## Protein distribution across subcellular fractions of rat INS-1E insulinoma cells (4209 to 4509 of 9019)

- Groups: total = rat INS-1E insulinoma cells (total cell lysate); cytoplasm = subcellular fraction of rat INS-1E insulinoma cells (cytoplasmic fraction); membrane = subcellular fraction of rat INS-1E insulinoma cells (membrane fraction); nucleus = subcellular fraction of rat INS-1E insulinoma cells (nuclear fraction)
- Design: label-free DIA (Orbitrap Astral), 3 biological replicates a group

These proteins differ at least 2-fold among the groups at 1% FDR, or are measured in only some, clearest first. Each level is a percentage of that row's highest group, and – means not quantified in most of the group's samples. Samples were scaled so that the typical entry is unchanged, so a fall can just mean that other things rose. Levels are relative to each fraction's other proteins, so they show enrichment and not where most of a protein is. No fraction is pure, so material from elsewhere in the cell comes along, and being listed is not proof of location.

| symbol | protein | total | cytoplasm | membrane | nucleus |
| --- | --- | --- | --- | --- | --- |
| Mrgbp | MRG domain binding protein | 39 | 13 | 100 | 31 |
| Washc2c | WASH complex subunit 2C | 35 | 32 | 100 | 13 |
| Agps | Alkylglycerone-phosphate synthase | 47 | 12 | 100 | 19 |
| Nsmce1 | Non-structural maintenance of chromosomes element 1 homolog | 23 | 13 | 31 | 100 |
| Pcmtd1 | Protein-L-isoaspartate O-methyltransferase domain-containing protein 1 | 39 | 100 | 15 | 32 |
| Fdxr | NADPH:adrenodoxin oxidoreductase, mitochondrial | 38 | – | 100 | 15 |
| Fbxo38 | F-box protein 38 | 31 | 18 | 72 | 100 |
| Dhrs1 | Dehydrogenase/reductase SDR family member 1 | 46 | – | 100 | 18 |
| Zbtb5 | Zinc finger and BTB domain-containing protein 5 | 12 | 14 | 16 | 100 |
| Myo18a | Myosin XVIIIa | 17 | 48 | 28 | 100 |
| Mt1 | Metallothionein-1 | 6 | 100 | – | – |
| Plbd2 | Putative phospholipase B-like 2 | 53 | 11 | 100 | 28 |
| Rcbtb1 | RCC1 and BTB domain-containing protein 1 | 32 | 39 | 14 | 100 |
| Reck | Reversion-inducing cysteine-rich protein with Kazal motifs | 13 | – | 19 | 100 |
| Dync1h1 | Cytoplasmic dynein 1 heavy chain 1 | 32 | 100 | 17 | 56 |
| Creb1 | Cyclic AMP-responsive element-binding protein 1 | 38 | 15 | 60 | 100 |
| Naglu | Alpha-N-acetylglucosaminidase | 61 | 10 | 100 | 23 |
| Sowahb | Sosondowah ankyrin repeat domain family member B | 23 | 55 | 15 | 100 |
| Retreg3 | Fam134c protein | 39 | 15 | 100 | 18 |
| Cfap410 | Cilia- and flagella-associated protein 410 | 32 | 100 | 12 | 20 |
| Git2 | ARF GTPase-activating protein GIT2 | 37 | 100 | 17 | 59 |
| Pgam5 | Serine/threonine-protein phosphatase PGAM5, mitochondrial | 21 | – | 25 | 100 |
| Kat5 | Histone acetyltransferase KAT5 | 36 | 12 | 100 | 84 |
| Scamp1 | Secretory carrier-associated membrane protein 1 | 52 | 12 | 100 | 15 |
| Med13 | Mediator of RNA polymerase II transcription subunit 13 | 39 | 14 | 100 | 22 |
| Acads | Short-chain specific acyl-CoA dehydrogenase, mitochondrial | 38 | – | 100 | 17 |
| Dok1 | Docking protein 1 | 39 | 100 | 12 | 13 |
| Dync1i1 | Dynein cytoplasmic 1 intermediate chain 1 | 40 | 100 | 17 | 85 |
| Prxl2b | Prostamide/prostaglandin F synthase | 37 | 100 | 9 | – |
| Sh2d5 | SH2 domain containing 5 | 32 | 100 | 13 | 26 |
| Fn3k | protein-ribulosamine 3-kinase | 39 | 100 | 8 | – |
| Esrra | Steroid hormone receptor ERR1 | 36 | 16 | 100 | 51 |
| Rpgr | X-linked retinitis pigmentosa GTPase regulator | 38 | 100 | 10 | – |
| Sf3a1 | Splicing factor 3A subunit 1 | 32 | 13 | 34 | 100 |
| Txndc12 | Thioredoxin domain-containing protein 12 | 62 | 6 | 100 | 27 |
| Ofd1 | Ofd1 centriole and centriolar satellite protein | 19 | 18 | 15 | 100 |
| Hist1h2bq | Histone H2B | 28 | 26 | 11 | 100 |
| Flii | FLII, actin remodeling protein | 17 | 45 | 19 | 100 |
| Sdhc | Succinate dehydrogenase cytochrome b560 subunit, mitochondrial | 52 | – | 100 | 15 |
| Lmf2 | Lipase maturation factor 2 | 35 | – | 100 | 16 |
| Krr1 | KRR1 small subunit processome component | 17 | – | 23 | 100 |
| Stx4 | Syntaxin 4 | 66 | 10 | 71 | 100 |
| Carnmt1 | Carnosine N-methyltransferase | 46 | 100 | 16 | 42 |
| Hmbox1 | Homeobox containing 1 | 19 | 13 | 28 | 100 |
| Ddt | D-dopachrome decarboxylase | 22 | 100 | 5 | – |
| Pard6g | Par-6 family cell polarity regulator gamma | 16 | 25 | 8 | 100 |
| Yju2b | Probable splicing factor YJU2B | 17 | 15 | 19 | 100 |
| Spart | Spartin | 51 | 100 | 24 | 12 |
| Abcb7 | Iron-sulfur clusters transporter ABCB7, mitochondrial | 35 | – | 100 | 15 |
| Rfx2 | DNA-binding protein RFX2 | 21 | 10 | 25 | 100 |
| Actr10 | Actin related protein 10 | 43 | 100 | 14 | 46 |
| Zfp939 | Zinc finger protein 939 | 9 | – | – | 100 |
| Kdf1 | Keratinocyte differentiation factor 1 | 66 | 11 | 100 | 77 |
| Herc2 | E3 ubiquitin-protein ligase HERC2 | 22 | 15 | 32 | 100 |
| Zfp68 | Zinc finger protein 68 | 12 | – | 19 | 100 |
| Arhgef6 | Rho guanine nucleotide exchange factor 6 | 37 | 100 | 15 | 42 |
| Tasor2 | Transcription activation suppressor family member 2 | 13 | – | 16 | 100 |
| Cog5 | Conserved oligomeric Golgi complex subunit 5 | 52 | 100 | 37 | 12 |
| Setd6 | N-lysine methyltransferase SETD6 | 46 | 100 | 4 | – |
| Prr5 | Proline-rich protein 5 | 32 | 100 | 12 | 16 |
| Sqle | Squalene monooxygenase | 39 | – | 100 | 20 |
| Mbd6 | Methyl-CpG binding domain protein 6 | 30 | 11 | 100 | 32 |
| Shmt2 | Serine hydroxymethyltransferase | 46 | 17 | 100 | 17 |
| Fndc3a | Fibronectin type-III domain-containing protein 3A | 36 | – | 100 | 19 |
| Zfp319 | Zinc finger protein 319 | 16 | – | 14 | 100 |
| Gmps | GMP synthase [glutamine-hydrolyzing] | 50 | 100 | 19 | 17 |
| Elmo3 | Engulfment and cell motility protein 3 | 51 | 100 | 30 | 15 |
| Rpap2 | RNA polymerase II subunit B1 CTD phosphatase Rpap2 | 41 | 100 | 22 | 15 |
| Aspm | Assembly factor for spindle microtubules | 26 | 100 | 12 | 33 |
| Kcnb2 | Potassium voltage-gated channel subfamily B member 2 | 16 | – | 14 | 100 |
| Cep97 | Centrosomal protein of 97 kDa | 34 | 100 | 14 | 38 |
| Rlim | RING-type E3 ubiquitin transferase | 20 | 14 | 26 | 100 |
| Hook3 | Hook microtubule-tethering protein 3 | 38 | 100 | 17 | 22 |
| Efcab7 | EF-hand calcium binding domain 7 | 52 | 100 | 19 | 17 |
| Hltf | Helicase-like transcription factor | 31 | 15 | 52 | 100 |
| Commd2 | COMM domain containing 2 | 66 | 60 | 100 | 15 |
| Znf354a | Zinc finger protein 354A | 9 | – | – | 100 |
| Rtf2 | Replication termination factor 2 | 32 | 51 | 15 | 100 |
| Ppp2r5a | Serine/threonine-protein phosphatase 2A 56 kDa regulatory subunit | 44 | 100 | 15 | 53 |
| Zfp715 | Zinc finger protein 715 | 10 | – | 10 | 100 |
| Tmem161a | Transmembrane protein 161A | 41 | – | 100 | 15 |
| Sdr39u1 | Short chain dehydrogenase/reductase family 39U, member 1 | 37 | – | 100 | 16 |
| Nuf2 | Kinetochore protein Nuf2 | 25 | 100 | 14 | 21 |
| Ndufb5 | NADH dehydrogenase [ubiquinone] 1 beta subcomplex subunit 5, mitochondrial | 18 | – | 25 | 100 |
| Smpdl3b | Acid sphingomyelinase-like phosphodiesterase | 19 | – | 8 | 100 |
| Yeats4 | YEATS domain-containing protein 4 | 46 | 14 | 100 | 75 |
| Aff4 | ALF transcription elongation factor 4 | 30 | 11 | 100 | 63 |
| Nubp1 | Cytosolic Fe-S cluster assembly factor NUBP1 | 31 | 100 | – | 5 |
| Shprh | SNF2 histone linker PHD RING helicase | 43 | 16 | 100 | 67 |
| Hmgn5 | High mobility group nucleosome-binding domain-containing protein 5 | 29 | 72 | 100 | 15 |
| Pdzd11 | PDZ domain containing 11 | 17 | 12 | 11 | 100 |
| Pigk | GPI-anchor transamidase | 39 | – | 100 | 18 |
| Neurl4 | Neuralized-like protein 4 | 22 | 14 | 29 | 100 |
| Alg5 | Dolichyl-phosphate beta-glucosyltransferase | 41 | – | 100 | 19 |
| Copb1 | Coatomer subunit beta | 37 | 16 | 100 | 16 |
| Ppp3cc | Serine/threonine-protein phosphatase | 38 | 100 | 11 | – |
| Aig1 | Androgen-induced 1 | 43 | – | 100 | 14 |
| Hmgcl | Hydroxymethylglutaryl-CoA lyase, mitochondrial | 48 | – | 100 | 18 |
| Tafazzin | Tafazzin family protein | 41 | – | 100 | 19 |
| Specc1 | Sperm antigen with calponin homology and coiled-coil domains 1 | 19 | 16 | 17 | 100 |
| Nkiras1 | NFKB inhibitor interacting Ras-like 1 | 40 | 100 | 25 | 11 |
| Igsf8 | Immunoglobulin superfamily member 8 | 72 | 13 | 70 | 100 |
| Dnttip2 | Deoxynucleotidyltransferase, terminal, interacting protein 2 | 16 | – | 23 | 100 |
| Aars2 | Alanine--tRNA ligase, mitochondrial | 37 | – | 100 | 19 |
| Dip2a | Disco-interacting protein 2 homolog A | 53 | 100 | 38 | 14 |
| Lyst | Lysosomal trafficking regulator | 39 | 100 | 20 | 15 |
| Traf3 | TNF receptor-associated factor | 30 | 51 | 15 | 100 |
| Rnpc3 | RNA-binding region-containing protein 3 | 15 | – | 18 | 100 |
| Enpp1 | Ectonucleotide pyrophosphatase/phosphodiesterase family member 1 | 55 | 14 | 67 | 100 |
| Rpp25l | Ribonuclease P protein subunit p25-like protein | 20 | 15 | 18 | 100 |
| Limk1 | LIM domain kinase 1 | 30 | 100 | 6 | 7 |
| Slc25a40 | Mitochondrial glutathione transporter SLC25A40 | 35 | 7 | 100 | 23 |
| Htatip2 | Protein HTATIP2 | 45 | 12 | 100 | 16 |
| ENSRNOG00000071147 | Potassium channel tetramerization domain containing 21 | 43 | 100 | 12 | 27 |
| Vps35l | VPS35 endosomal protein-sorting factor-like | 46 | 17 | 100 | 18 |
| Gnl3l | G protein nucleolar 3 like | 32 | 13 | 59 | 100 |
| Them6 | Protein THEM6 | 51 | – | 100 | 19 |
| Ppp2r5c | Serine/threonine-protein phosphatase 2A 56 kDa regulatory subunit | 49 | 100 | 17 | 70 |
| Med25 | Mediator of RNA polymerase II transcription subunit 25 | 45 | 14 | 70 | 100 |
| Flad1 | Bifunctional FAD diphosphatase/FAD synthase | 61 | 100 | 70 | 15 |
| Arhgef12 | Rho guanine nucleotide exchange factor 12 | 43 | 100 | 31 | 14 |
| Msmo1 | Methylsterol monooxygenase 1 | 28 | – | 100 | 21 |
| Ugt1a7 | UDP-glucuronosyltransferase 1A7 | 41 | – | 100 | 20 |
| Lrrcc1 | Leucine-rich repeat and coiled-coil domain-containing protein 1 | 16 | 16 | 15 | 100 |
| Rnaseh2a | Ribonuclease H2 subunit A | 57 | 100 | 8 | – |
| Kin | DNA/RNA-binding protein KIN17 | 34 | 18 | 85 | 100 |
| Lsm7 | U6 snRNA-associated Sm-like protein LSm7 | 51 | 64 | 12 | 100 |
| Cpt1a | Carnitine O-palmitoyltransferase 1, liver isoform | 34 | – | 100 | 20 |
| Dock11 | Dedicator of cytokinesis 11 | 50 | 55 | 100 | 16 |
| Lmbrd1 | Lysosomal cobalamin transport escort protein LMBD1 | 50 | 7 | 100 | 25 |
| Snrpd1 | Small nuclear ribonucleoprotein Sm D1 | 18 | 24 | 13 | 100 |
| Trim28 | Transcription intermediary factor 1-beta | 19 | 16 | 15 | 100 |
| Ccny | Cyclin Y | 40 | 13 | 62 | 100 |
| Edc4 | Enhancer of mRNA-decapping protein 4 | 24 | 19 | 18 | 100 |
| Dhx36 | ATP-dependent DNA/RNA helicase DHX36 | 32 | 15 | 26 | 100 |
| Mia3 | MIA SH3 domain ER export factor 3 | 41 | – | 100 | 18 |
| Fnbp1l | Formin-binding protein 1-like | 33 | 100 | 15 | 21 |
| Dock4 | Dedicator of cytokinesis protein 4 | 45 | 100 | 33 | 16 |
| C2cd4b | C2 calcium-dependent domain containing 4B | 23 | 14 | 23 | 100 |
| Ints6l | Integrator complex subunit 6 like | 17 | – | 31 | 100 |
| Dennd2b | DENN domain containing 2B | 13 | 13 | 13 | 100 |
| Tusc2 | Tumor suppressor 2, mitochondrial calcium regulator | 46 | 100 | 10 | 19 |
| Tcf3 | Transcription factor E2-alpha | 14 | 9 | 16 | 100 |
| Map7d1 | MAP7 domain-containing protein 1 | 25 | 45 | 14 | 100 |
| Hps4 | HPS4, biogenesis of lysosomal organelles complex 3 subunit 2 | 41 | 100 | 12 | 11 |
| Reep3 | Receptor expression-enhancing protein | 38 | 18 | 100 | 18 |
| Carmil1 | Capping protein regulator and myosin 1 linker 1 | 54 | 100 | 44 | 16 |
| Cdk5rap2 | CDK5 regulatory subunit-associated protein 2 | 20 | 23 | 15 | 100 |
| Marcks | Myristoylated alanine-rich C-kinase substrate | 54 | 100 | 53 | 8 |
| Hm13 | MCTS family member 2 | 41 | – | 100 | 16 |
| Ttc1 | Tetratricopeptide repeat protein 1 | 28 | 100 | 13 | 7 |
| Znhit2 | Zinc finger, HIT-type containing 2 | 41 | 100 | 14 | 33 |
| Tubb3 | Tubulin beta-3 chain | 40 | 100 | 13 | 57 |
| Ebag9 | Receptor-binding cancer antigen expressed on SiSo cells | 37 | – | 100 | 10 |
| Jpt1 | Jupiter microtubule associated homolog 1 | 9 | 100 | – | – |
| Zbtb45 | Zinc finger and BTB domain containing 45 | 17 | 6 | 28 | 100 |
| P3h1 | Prolyl 3-hydroxylase 1 | 16 | – | 24 | 100 |
| Pttg1 | Securin | 17 | 100 | 10 | – |
| Zer1 | Zyg-11 related, cell cycle regulator | 37 | 100 | 14 | 23 |
| Chd5 | Chromodomain-helicase-DNA-binding protein 5 | 13 | – | 21 | 100 |
| Usp51 | Ubiquitin carboxyl-terminal hydrolase | 24 | 16 | 41 | 100 |
| Naxd | ATP-dependent (S)-NAD(P)H-hydrate dehydratase | 49 | 100 | 35 | 16 |
| Zfp950l4 | Zinc finger protein 950 like 4 | 23 | 19 | 17 | 100 |
| Zmiz2 | Zinc finger, MIZ-type containing 2 | 41 | 100 | 10 | 28 |
| Mrpl52 | Large ribosomal subunit protein mL52 | 32 | – | 100 | 11 |
| Rbak | RB-associated KRAB zinc finger | 12 | – | 14 | 100 |
| Stxbp1 | Syntaxin-binding protein 1 | 53 | 15 | 100 | 89 |
| Tmem168 | Transmembrane protein 168 | 39 | 10 | 100 | 25 |
| Dock8 | Dedicator of cytokinesis 8 | 30 | 17 | 62 | 100 |
| Eml2 | EMAP like 2 | 17 | – | 29 | 100 |
| Vps41 | Vacuolar protein sorting-associated protein 41 homolog | 43 | 14 | 100 | 27 |
| Zfp189 | Zinc finger protein 189 | 18 | – | 15 | 100 |
| Cept1 | Choline/ethanolaminephosphotransferase 1 | 41 | – | 100 | 21 |
| Herpud1 | Homocysteine inducible ER protein with ubiquitin like domain 1 | 31 | – | 100 | 15 |
| Zfp706 | Zinc finger protein 706 | 62 | 100 | 42 | 9 |
| Rpgrip1l | Rpgrip1-like | 16 | 18 | 14 | 100 |
| Zfp455 | Zinc finger protein 455 | 11 | – | – | 100 |
| Cobl | Cordon-bleu WH2 repeat protein | 19 | 19 | 17 | 100 |
| Csnk2b | Casein kinase II subunit beta | 16 | 14 | 19 | 100 |
| Itsn1 | Intersectin-1 | 24 | 15 | 20 | 100 |
| Aldh6a1 | Methylmalonate-semialdehyde/malonate-semialdehyde dehydrogenase [acylating], mitochondrial | 62 | – | 100 | 17 |
| Epn1 | Epsin 1 | 40 | 53 | 16 | 100 |
| Cabin1 | Calcineurin-binding protein cabin-1 | 31 | 16 | 63 | 100 |
| Selenos | Selenoprotein S | 39 | – | 100 | 19 |
| Dnajc15 | DnaJ heat shock protein family (Hsp40) member C15 | 31 | – | 100 | 11 |
| Pxk | PX domain-containing protein kinase-like protein | 51 | 100 | 63 | 16 |
| Eif2d | Eukaryotic translation initiation factor 2D | 51 | 100 | 34 | 13 |
| Copg1 | Coatomer subunit gamma-1 | 36 | 18 | 100 | 16 |
| Dnajb9 | DnaJ homolog subfamily B member 9 | 54 | 11 | 100 | 68 |
| Cadm1 | Cell adhesion molecule 1 | 21 | 5 | 28 | 100 |
| Ap3s1 | Adaptor related protein complex 3 subunit sigma 1 | 53 | 100 | 34 | 14 |
| ENSRNOG00000068622 | Zinc finger protein 431-like | 9 | – | – | 100 |
| Cacfd1 | Calcium channel flower homolog | 67 | 21 | 100 | 10 |
| Gkap1 | G kinase-anchoring protein 1 | 53 | 13 | 100 | 86 |
| Ckap2l | Cytoskeleton associated protein 2-like | 19 | 12 | 30 | 100 |
| Gpr108 | Protein GPR108 | 49 | 11 | 100 | 21 |
| Zcchc8 | Zinc finger CCHC domain-containing protein 8 | 24 | 14 | 44 | 100 |
| Zbtb2 | Zinc finger and BTB domain containing 2 | 36 | 17 | 100 | 37 |
| Bcl2l2 | Bcl-2-like protein 2 | 38 | 100 | 8 | 25 |
| Cog2 | Conserved oligomeric Golgi complex subunit 2 | 57 | 100 | 55 | 15 |
| Myt1l | Myelin transcription factor 1-like protein | 12 | – | 18 | 100 |
| Stx18 | Syntaxin-18 | 46 | – | 100 | 16 |
| Ubqln1 | Ubiquilin 1 | 21 | 100 | 9 | 5 |
| Ankrd54 | Ankyrin repeat domain-containing protein 54 | 45 | 100 | 11 | 14 |
| Scfd1 | Sec1 family domain-containing protein 1 | 45 | 16 | 100 | 33 |
| Rpa2 | Replication protein A 32 kDa subunit | 61 | 100 | 15 | 23 |
| Clasp2 | Cytoplasmic linker associated protein 2 | 47 | 15 | 100 | 35 |
| Grpel2 | GrpE protein homolog | 32 | – | 100 | 13 |
| Arr3 | Arrestin-C | 14 | 100 | 12 | 10 |
| Spata2L | Spermatogenesis associated 2-like | 45 | 100 | 11 | 40 |
| Papolg | polynucleotide adenylyltransferase | 38 | 15 | 100 | 20 |
| Lrrc42 | Leucine-rich repeat-containing protein 42 | 42 | 100 | – | 7 |
| Nkapd1 | NKAP domain containing 1 | 13 | – | 23 | 100 |
| Hmg20a | High mobility group protein 20A | 41 | 18 | 100 | 98 |
| Wwc3 | WWC family member 3 | 39 | 100 | 11 | 44 |
| Emc3 | ER membrane protein complex subunit 3 | 38 | – | 100 | 21 |
| Zfp653 | Zinc finger protein 653 | 13 | – | 16 | 100 |
| Hnrnpll | Heterogeneous nuclear ribonucleoprotein L-like | 24 | 15 | 29 | 100 |
| Nacad | NAC alpha domain containing | 44 | 16 | 100 | 38 |
| Zdhhc24 | Probable palmitoyltransferase ZDHHC24 | 38 | – | 100 | 14 |
| Cpped1 | Serine/threonine-protein phosphatase CPPED1 | 43 | 100 | – | 7 |
| Alg10b | Dol-P-Glc:Glc(2)Man(9)GlcNAc(2)-PP-Dol alpha-1,2-glucosyltransferase | 34 | – | 100 | 21 |
| Sema3g | Semaphorin 3G | 29 | 11 | 38 | 100 |
| Iqgap3 | IQ motif containing GTPase activating protein 3 | 39 | 100 | 18 | 39 |
| Ppox | Amine oxidase | 37 | – | 100 | 18 |
| Kdsr | 3-dehydrosphinganine reductase | 45 | – | 100 | 17 |
| Pigt | Phosphatidylinositol glycan anchor biosynthesis, class T | 38 | – | 100 | 18 |
| Dnajb1 | DnaJ heat shock protein family (Hsp40) member B1 | 51 | 100 | 19 | 53 |
| Vat1 | Synaptic vesicle membrane protein VAT-1 homolog | 47 | 15 | 100 | 14 |
| Trim44 | Tripartite motif-containing protein 44 | 55 | 100 | 9 | 20 |
| Slc26a6 | Solute carrier family 26 member 6 | 14 | – | 16 | 100 |
| Ralgdsl2 | Ral guanine nucleotide dissociation stimulator like 2 | 41 | 100 | 8 | 25 |
| Zfp9 | Zfp9 protein | 11 | – | 10 | 100 |
| Dhx32 | Putative pre-mRNA-splicing factor ATP-dependent RNA helicase DHX32 | 72 | 100 | 16 | 21 |
| Tcaf1 | TRPM8 channel-associated factor 1 | 38 | 100 | 19 | 19 |
| Dclre1b | 5' exonuclease Apollo | 12 | – | 15 | 100 |
| Mtss2 | MTSS I-BAR domain containing 2 | 31 | 100 | 8 | – |
| Runx1 | Runt-related transcription factor 1 | 30 | 13 | 54 | 100 |
| Sipa1 | Signal-induced proliferation-associated protein 1 | 29 | 39 | 16 | 100 |
| Coro6 | Coronin | 7 | 16 | – | 100 |
| Wrn | DNA 3'-5' helicase | 47 | 15 | 79 | 100 |
| Ttpal | Alpha tocopherol transfer protein like | 61 | 100 | 16 | 16 |
| Vrk2 | non-specific serine/threonine protein kinase | 18 | – | 36 | 100 |
| Socs2 | Suppressor of cytokine signaling 2 | 36 | 100 | 7 | 11 |
| Wnk3 | Serine/threonine-protein kinase WNK3 | 40 | 100 | 16 | 29 |
| Nucb2 | Nucleobindin-2 | 46 | 6 | 100 | 54 |
| Skic2 | SKI2 subunit of superkiller complex | 55 | 100 | 50 | 17 |
| Zrsr2-ps1 | Zinc finger (CCCH type), RNA binding motif and serine/arginine rich 1 | 13 | – | 21 | 100 |
| Rab3gap2 | RAB3 GTPase activating non-catalytic protein subunit 2 | 67 | 77 | 100 | 17 |
| Eif2s1 | Eukaryotic translation initiation factor 2 subunit 1 | 49 | 100 | 95 | 17 |
| Ccne1 | G1/S-specific cyclin-E1 | 41 | 100 | 19 | 14 |
| Plekhb2 | Pleckstrin homology domain containing B2 | 36 | 10 | 52 | 100 |
| Prickle2 | Prickle-like protein 2 | 19 | 17 | 16 | 100 |
| Dph2 | 2-(3-amino-3-carboxypropyl)histidine synthase subunit 2 | 30 | 100 | – | 5 |
| Ttc38 | Tetratricopeptide repeat protein 38 | 31 | 100 | 4 | – |
| Syf2 | Pre-mRNA-splicing factor SYF2 | 16 | – | 19 | 100 |
| Rcc2 | Protein RCC2 | 64 | 100 | 86 | 17 |
| Gid4 | GID complex subunit 4 | 36 | 100 | 15 | 17 |
| Cds1 | Phosphatidate cytidylyltransferase 1 | 31 | – | 100 | 13 |
| Rhbdd3 | Rhomboid domain-containing protein 3 | 30 | – | 100 | 14 |
| Prim1 | DNA primase | 51 | 100 | 22 | 18 |
| Cox7b | Cytochrome c oxidase subunit 7B, mitochondrial | 23 | – | 10 | 100 |
| Pou2f1 | POU domain protein | 91 | 100 | 74 | 16 |
| Lrrc45 | Leucine rich repeat containing 45 | 51 | 100 | 9 | 58 |
| Reep2 | Receptor expression-enhancing protein | 40 | 21 | 100 | 11 |
| Dhps | Deoxyhypusine synthase | 40 | 100 | – | 18 |
| Txlna | Taxilin alpha | 59 | 62 | 100 | 17 |
| Mavs | Mitochondrial antiviral-signaling protein | 44 | 13 | 100 | 36 |
| Nckap1 | Nck-associated protein 1 | 43 | 100 | 29 | 16 |
| Phlpp1 | PH domain leucine-rich repeat protein phosphatase 1 | 28 | 100 | 13 | – |
| Tmem97 | Sigma intracellular receptor 2 | 60 | – | 100 | 12 |
| Saal1 | Serum amyloid A-like 1 | 58 | 100 | 7 | 11 |
| Evi5l | Ecotropic viral integration site 5-like | 40 | 100 | 11 | 8 |
| Vav3 | Vav guanine nucleotide exchange factor 3 | 30 | 100 | 6 | – |
| Cep135 | Centrosomal protein 135 | 19 | 17 | 20 | 100 |
| Riox2 | Ribosomal oxygenase 2 | 50 | 50 | 100 | 16 |
| Stard13 | StAR-related lipid transfer domain containing 13 | 30 | 100 | 14 | 12 |
| Nln | Neurolysin, mitochondrial | 54 | 53 | 100 | 17 |
| Gpatch1 | G patch domain containing 1 | 18 | – | 35 | 100 |
| Rps6kb2 | non-specific serine/threonine protein kinase | 39 | 100 | 8 | 10 |
| Mul1 | Mitochondrial ubiquitin ligase activator of NFKB 1 | 15 | – | 22 | 100 |
| Wdr76 | WD repeat-containing protein 76 | 15 | – | 31 | 100 |
| Zfp598 | RING-type E3 ubiquitin transferase | 48 | 16 | 100 | 51 |
| Kmt2d | Histone-lysine N-methyltransferase 2D | 39 | 17 | 100 | 23 |
| Nars2 | asparagine--tRNA ligase | 35 | – | 100 | 16 |
| Cers5 | Ceramide synthase 5 | 40 | – | 100 | 16 |
| Pdha1 | Pyruvate dehydrogenase E1 component subunit alpha | 33 | – | 100 | 20 |
| Crat | Carnitine O-acetyltransferase | 36 | – | 100 | 15 |
| Zmat1 | Zinc finger, matrin-type 1 | 14 | – | 10 | 100 |
| Polr1d | DNA-directed RNA polymerases I and III subunit RPAC2 | 44 | 100 | 30 | 12 |
| Pnkp | Polynucleotide kinase 3'-phosphatase | 37 | 13 | 100 | 32 |
| Rsl1 | Regulator of sex limited protein 1 | 12 | – | 9 | 100 |
| Pop7 | Ribonuclease P protein subunit p20 | 19 | 12 | 17 | 100 |
| Aopep | Aminopeptidase O | 31 | 14 | 39 | 100 |
| Plekha5 | Pleckstrin homology domain containing A5 | 22 | 16 | 25 | 100 |
| Snrpe | Small nuclear ribonucleoprotein E | 20 | 29 | 13 | 100 |
| Ranbp6 | Ran-binding protein 6 | 43 | 15 | 91 | 100 |
| Ccdc134 | Coiled-coil domain-containing protein 134 | 38 | – | 100 | 22 |
| Pdzd8 | PDZ domain-containing protein 8 | 36 | – | 100 | 18 |
| Rnf121 | Ring finger protein 121 | 27 | – | 100 | 17 |
| Sccpdh | Saccharopine dehydrogenase-like oxidoreductase | 42 | – | 100 | 20 |